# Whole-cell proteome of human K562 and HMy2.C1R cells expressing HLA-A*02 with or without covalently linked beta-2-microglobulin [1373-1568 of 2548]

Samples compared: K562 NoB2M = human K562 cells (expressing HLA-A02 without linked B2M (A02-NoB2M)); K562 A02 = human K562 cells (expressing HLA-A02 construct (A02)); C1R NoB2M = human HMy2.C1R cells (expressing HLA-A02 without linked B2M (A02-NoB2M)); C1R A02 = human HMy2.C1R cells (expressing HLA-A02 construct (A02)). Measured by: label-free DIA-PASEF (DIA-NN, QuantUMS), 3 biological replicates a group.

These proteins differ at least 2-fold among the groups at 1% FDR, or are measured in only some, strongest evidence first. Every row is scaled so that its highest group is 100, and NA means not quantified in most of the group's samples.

Gene	Name	K562 NoB2M	K562 A02	C1R NoB2M	C1R A02
KIF3B	Kinesin-like protein KIF3B	43	44	100	90
TFPT	TCF3 fusion partner	53	44	93	100
RCOR1	REST corepressor 1	100	91	46	45
KDSR	3-ketodihydrosphingosine reductase	46	50	100	88
DDHD2	Triacylglycerol hydrolase DDHD2	100	98	43	41
TRANK1	TPR and ankyrin repeat-containing protein 1	73	100	38	40
PLEKHA2	Pleckstrin homology domain-containing family A member 2	45	65	99	100
NUCB1	Nucleobindin-1	62	47	100	88
KIF21A	Kinesin-like protein KIF21A	52	47	93	100
RBM19	Probable RNA-binding protein 19	50	43	100	95
DDX47	Probable ATP-dependent RNA helicase DDX47	54	47	100	97
CHUK	Inhibitor of nuclear factor kappa-B kinase subunit alpha	57	45	99	100
PKMYT1	Membrane-associated tyrosine- and threonine-specific cdc2-inhibitory kinase	100	74	39	55
CPNE7	Copine-7	59	100	42	28
POGLUT1	Protein O-glucosyltransferase 1	45	50	100	76
SUV39H1	Histone-lysine N-methyltransferase SUV39H1	100	79	33	57
ELMO2	Engulfment and cell motility protein 2	44	73	99	100
PEX3	Peroxisomal biogenesis factor 3	47	45	89	100
UBE4A	Ubiquitin conjugation factor E4 A	49	52	100	87
KDM5C	Lysine-specific demethylase 5C	79	100	43	45
NT5C	5'(3')-deoxyribonucleotidase, cytosolic type	45	47	100	78
RBMXL1	RNA binding motif protein, X-linked-like-1	100	100	41	41
FBXO38	F-box only protein 38	49	42	100	100
RRN3	RNA polymerase I-specific transcription initiation factor RRN3	39	37	83	100
THEM6	Protein THEM6	49	56	100	94
PPCDC	Phosphopantothenoylcysteine decarboxylase	48	46	100	96
ACAA1	3-ketoacyl-CoA thiolase, peroxisomal	100	90	44	42
DCK	Deoxycytidine kinase	42	48	100	85
NFS1	Cysteine desulfurase	100	83	48	47
WIPF1	WAS/WASL-interacting protein family member 1	41	52	100	100
MAPK1	Mitogen-activated protein kinase 1	88	100	47	46
KDM1B	Lysine-specific histone demethylase 2	100	95	30	37
RMND5A	E3 ubiquitin-protein transferase RMND5A	95	100	47	42
PFKFB3	6-phosphofructo-2-kinase/fructose-2,6-bisphosphatase 3	43	52	100	92
ASB1	Ankyrin repeat and SOCS box protein 1	50	30	85	100
SLC30A7	Zinc transporter 7	39	40	100	76
ARL8B	ADP-ribosylation factor-like protein 8B	78	100	50	35
UBP1	Upstream-binding protein 1	97	100	50	44
AFG1L	AFG1-like ATPase	81	100	34	35
MSL3	MSL complex subunit 3	40	38	100	81
ATP1B3	Sodium/potassium-transporting ATPase subunit beta-3	51	42	100	96
STX12	Syntaxin-12	92	100	60	50
NCKIPSD	NCK-interacting protein with SH3 domain	74	100	44	41
GSN	Gelsolin	75	100	55	49
ATF6	Cyclic AMP-dependent transcription factor ATF-6 alpha	100	56	30	32
ENPP3	Ectonucleotide pyrophosphatase/phosphodiesterase family member 3	31	100	NA	NA
POC5	Centrosomal protein POC5	39	34	83	100
CUL7	Cullin-7	69	100	48	39
NSD2	Histone-lysine N-methyltransferase NSD2	54	44	76	100
ACOX1	Peroxisomal acyl-coenzyme A oxidase 1	87	100	48	47
ZER1	Protein zer-1 homolog	52	39	100	89
R3HDM4	R3H domain-containing protein 4	100	96	59	46
RTN4IP1	NAD(P)H oxidoreductase RTN4IP1, mitochondrial	100	89	48	42
PTMA	Prothymosin alpha	59	40	96	100
DNAJB4	DnaJ homolog subfamily B member 4	100	82	45	49
PSMB5	Proteasome subunit beta type-5	97	100	48	48
SSH2	Protein phosphatase Slingshot homolog 2	43	36	100	79
MPI	Mannose-6-phosphate isomerase	47	61	100	73
RRM2	Ribonucleoside-diphosphate reductase subunit M2	98	100	45	87
IGF2BP3	Insulin-like growth factor 2 mRNA-binding protein 3	98	100	47	54
BPHL	Serine hydrolase BPHL	71	100	52	42
RASA1	Ras GTPase-activating protein 1	43	53	100	77
SLC29A3	Equilibrative nucleoside transporter 3	100	88	35	45
TRAF3IP2	E3 ubiquitin ligase TRAF3IP2	28	34	85	100
TSEN15	tRNA-splicing endonuclease subunit Sen15	100	85	36	35
TRAF5	TNF receptor-associated factor 5	46	43	96	100
TRAF6	TNF receptor-associated factor 6	74	100	38	36
PACC1	Proton-activated chloride channel	48	39	94	100
BUD13	BUD13 homolog	50	49	96	100
IFT70A	Intraflagellar transport protein 70A	41	48	100	95
ARMCX3	Armadillo repeat-containing X-linked protein 3	74	100	47	48
CAPNS1	Calpain small subunit 1	81	100	49	44
UBE2T	Ubiquitin-conjugating enzyme E2 T	89	66	43	100
ZNF362	Zinc finger protein 362	35	51	100	100
ERAL1	GTPase Era, mitochondrial	100	70	43	56
FAM91A1	Protein FAM91A1	43	59	100	92
DHX33	ATP-dependent RNA helicase DHX33	50	44	95	100
QSER1	Glutamine and serine-rich protein 1	100	69	32	43
CTSD	Cathepsin D	100	89	40	43
PPP4R1	Serine/threonine-protein phosphatase 4 regulatory subunit 1	100	85	49	51
SLC2A3	Solute carrier family 2, facilitated glucose transporter member 3	68	100	37	42
TOP2B	DNA topoisomerase 2-beta	77	100	45	49
MBLAC2	Acyl-coenzyme A thioesterase MBLAC2	86	100	51	47
MTA1	Metastasis-associated protein MTA1	53	50	100	100
MTCH1	Mitochondrial carrier homolog 1	90	100	41	40
THAP4	Peroxynitrite isomerase THAP4	44	33	95	100
GPR108	Protein GPR108	34	39	95	100
RNF5	E3 ubiquitin-protein ligase RNF5	100	87	37	37
HM13	Signal peptide peptidase	66	47	100	92
MAN2C1	Alpha-mannosidase 2C1	71	100	55	37
NIPSNAP3B	Protein NipSnap homolog 3B	57	100	NA	30
SIRT3	NAD-dependent protein deacetylase sirtuin-3, mitochondrial	87	100	51	39
C4A	Complement C4-A	36	54	78	100
UBL4A	Ubiquitin-like protein 4A	100	82	47	51
TTC9C	Tetratricopeptide repeat protein 9C	100	99	50	44
CYBA	Cytochrome b-245 light chain	58	37	99	100
CENPF	Centromere protein F	100	71	46	73
ADD2	Beta-adducin	100	75	44	49
PANK2	Pantothenate kinase 2, mitochondrial	56	47	100	99
FAM3C	Protein FAM3C	45	43	92	100
TNIP2	TNFAIP3-interacting protein 2	41	36	100	95
PMS1	PMS1 protein homolog 1	52	47	70	100
GTPBP1	GTP-binding protein 1	49	57	100	86
AMACR	Alpha-methylacyl-CoA racemase	31	35	100	98
COMMD2	COMM domain-containing protein 2	45	48	100	96
MINDY3	Ubiquitin carboxyl-terminal hydrolase MINDY-3	76	100	31	35
PTS	6-pyruvoyl tetrahydrobiopterin synthase	51	31	100	67
DIS3	Exosome complex exonuclease RRP44	53	48	87	100
GET1	Guided entry of tail-anchored proteins factor 1	49	38	100	91
TP53I11	Tumor protein p53-inducible protein 11	42	40	100	76
IDUA	Alpha-L-iduronidase	38	100	50	25
BCAS3	BCAS3 microtubule associated cell migration factor	39	42	100	87
GSTA3	Glutathione S-transferase A3	37	18	58	100
ATP13A1	Endoplasmic reticulum transmembrane helix translocase	100	92	46	44
MYL9	Myosin regulatory light polypeptide 9	42	45	100	84
NCOA1	Nuclear receptor coactivator 1	100	89	32	39
TMEM9	Proton-transporting V-type ATPase complex assembly regulator TMEM9	100	66	37	38
GANC	Neutral alpha-glucosidase C	34	47	96	100
KIAA1143	Uncharacterized protein KIAA1143	100	72	38	42
ZAP70	Tyrosine-protein kinase ZAP-70	NA	33	100	45
CYP20A1	Cytochrome P450 20A1	49	53	93	100
RECQL	ATP-dependent DNA helicase Q1	44	47	100	98
AHDC1	Transcription factor Gibbin	100	99	45	43
ZNF587	Zinc finger protein 587	100	85	34	38
PSMB6	Proteasome subunit beta type-6	91	100	49	53
ZMYM1	Zinc finger MYM-type protein 1	100	99	37	37
RNASEH2C	Ribonuclease H2 subunit C	46	47	89	100
UAP1L1	UDP-N-acetylhexosamine pyrophosphorylase-like protein 1	43	62	100	78
STAT6	Signal transducer and activator of transcription 6	47	57	100	86
DUT	Deoxyuridine 5'-triphosphate nucleotidohydrolase, mitochondrial	100	54	36	96
MAN2B1	Lysosomal alpha-mannosidase	47	45	100	68
GIT2	ARF GTPase-activating protein GIT2	42	59	100	88
PITPNB	Phosphatidylinositol transfer protein beta isoform	62	46	100	94
PCBP3	Poly(rC)-binding protein 3	47	46	100	57
FCGRT	IgG receptor FcRn large subunit p51	43	36	100	47
EPC2	Enhancer of polycomb homolog 2	100	87	43	41
ALG9	Alpha-1,2-mannosyltransferase ALG9	46	59	100	97
SGPL1	Sphingosine-1-phosphate lyase 1	44	65	100	84
GORASP1	Golgi reassembly-stacking protein 1	82	100	32	23
TM9SF4	Transmembrane 9 superfamily member 4	47	48	100	97
PNPLA6	Patatin-like phospholipase domain-containing protein 6	46	46	100	81
EFHD2	EF-hand domain-containing protein D2	46	60	94	100
HELZ2	3'-5' exoribonuclease HELZ2	39	49	78	100
ABCB8	Mitochondrial potassium channel ATP-binding subunit	100	82	45	50
GMFG	Glia maturation factor gamma	30	62	100	88
SMAD3	Mothers against decapentaplegic homolog 3	100	84	40	49
DAXX	Death domain-associated protein 6	100	91	43	48
WDR48	WD repeat-containing protein 48	100	81	48	54
FBLN1	Fibulin-1	32	NA	100	92
ACSF3	Malonate--CoA ligase ACSF3, mitochondrial	47	63	100	75
BSDC1	BSD domain-containing protein 1	88	100	46	42
TBC1D23	TBC1 domain family member 23	87	100	53	46
IFT74	Intraflagellar transport protein 74 homolog	47	53	100	96
LSM1	U6 snRNA-associated Sm-like protein LSm1	100	86	52	38
SAAL1	Protein SAAL1	100	88	46	55
PTDSS1	Phosphatidylserine synthase 1	48	45	100	95
SPTA1	Spectrin alpha chain, erythrocytic 1	100	43	NA	NA
SCD	Stearoyl-CoA desaturase	82	100	30	55
SYTL1	Synaptotagmin-like protein 1	70	100	54	39
Mgu	Uroporphyrinogen-III synthase	100	71	49	41
MYO18A	Unconventional myosin-XVIIIa	55	50	100	90
USP36	Ubiquitin carboxyl-terminal hydrolase 36	51	48	98	100
TRMT10C	tRNA methyltransferase 10 homolog C	100	86	43	43
ZNF672	Zinc finger protein 672	84	100	39	38
PITHD1	PITH domain-containing protein 1	85	100	53	50
ABRACL	Costars family protein ABRACL	33	43	92	100
BLOC1S4	Biogenesis of lysosome-related organelles complex 1 subunit 4	83	100	45	41
ASNS	Asparagine synthetase [glutamine-hydrolyzing]	100	100	53	46
CHST14	Carbohydrate sulfotransferase 14	66	36	100	93
RPS6KA5	Ribosomal protein S6 kinase alpha-5	69	100	41	38
UCK2	Uridine-cytidine kinase 2	68	46	74	100
SAPCD2	Suppressor APC domain-containing protein 2	63	30	55	100
CNOT8	CCR4-NOT transcription complex subunit 8	51	43	76	100
RCBTB1	RCC1 and BTB domain-containing protein 1	27	37	100	75
RAB12	Ras-related protein Rab-12	100	99	57	47
MFSD6	Major facilitator superfamily domain-containing protein 6	34	43	99	100
KIF21B	Kinesin-like protein KIF21B	38	45	100	98
POLL	DNA polymerase lambda	40	43	100	82
TNFAIP8L2	Tumor necrosis factor alpha-induced protein 8-like protein 2	37	32	100	77
HIRA	Protein HIRA	100	83	46	49
NCSTN	Nicastrin	100	70	39	47
LENG1	Leukocyte receptor cluster member 1	53	43	90	100
REPIN1	DNA-binding protein REPIN1	97	100	56	48
PDIA4	Protein disulfide-isomerase A4	100	74	56	49
MAP3K2	Mitogen-activated protein kinase kinase kinase 2	39	44	100	92
PRKACB	cAMP-dependent protein kinase catalytic subunit beta	40	62	100	82
PEX7	Peroxisomal targeting signal 2 receptor	100	85	32	32
FOXO3	Forkhead box protein O3	100	88	28	NA
B4GALT1	Beta-1,4-galactosyltransferase 1	46	44	87	100
TIMM8A	Mitochondrial import inner membrane translocase subunit Tim8 A	100	87	42	41
ARPC3	Actin-related protein 2/3 complex subunit 3	46	55	100	94
ACOT7	Cytosolic acyl coenzyme A thioester hydrolase	49	46	91	100
SPOUT1	28S rRNA (uridine-N(3))-methyltransferase	60	48	99	100
WWOX	WW domain-containing oxidoreductase	100	58	37	37
COMMD6	COMM domain-containing protein 6	40	46	100	99
GLO1	Lactoylglutathione lyase	76	100	46	43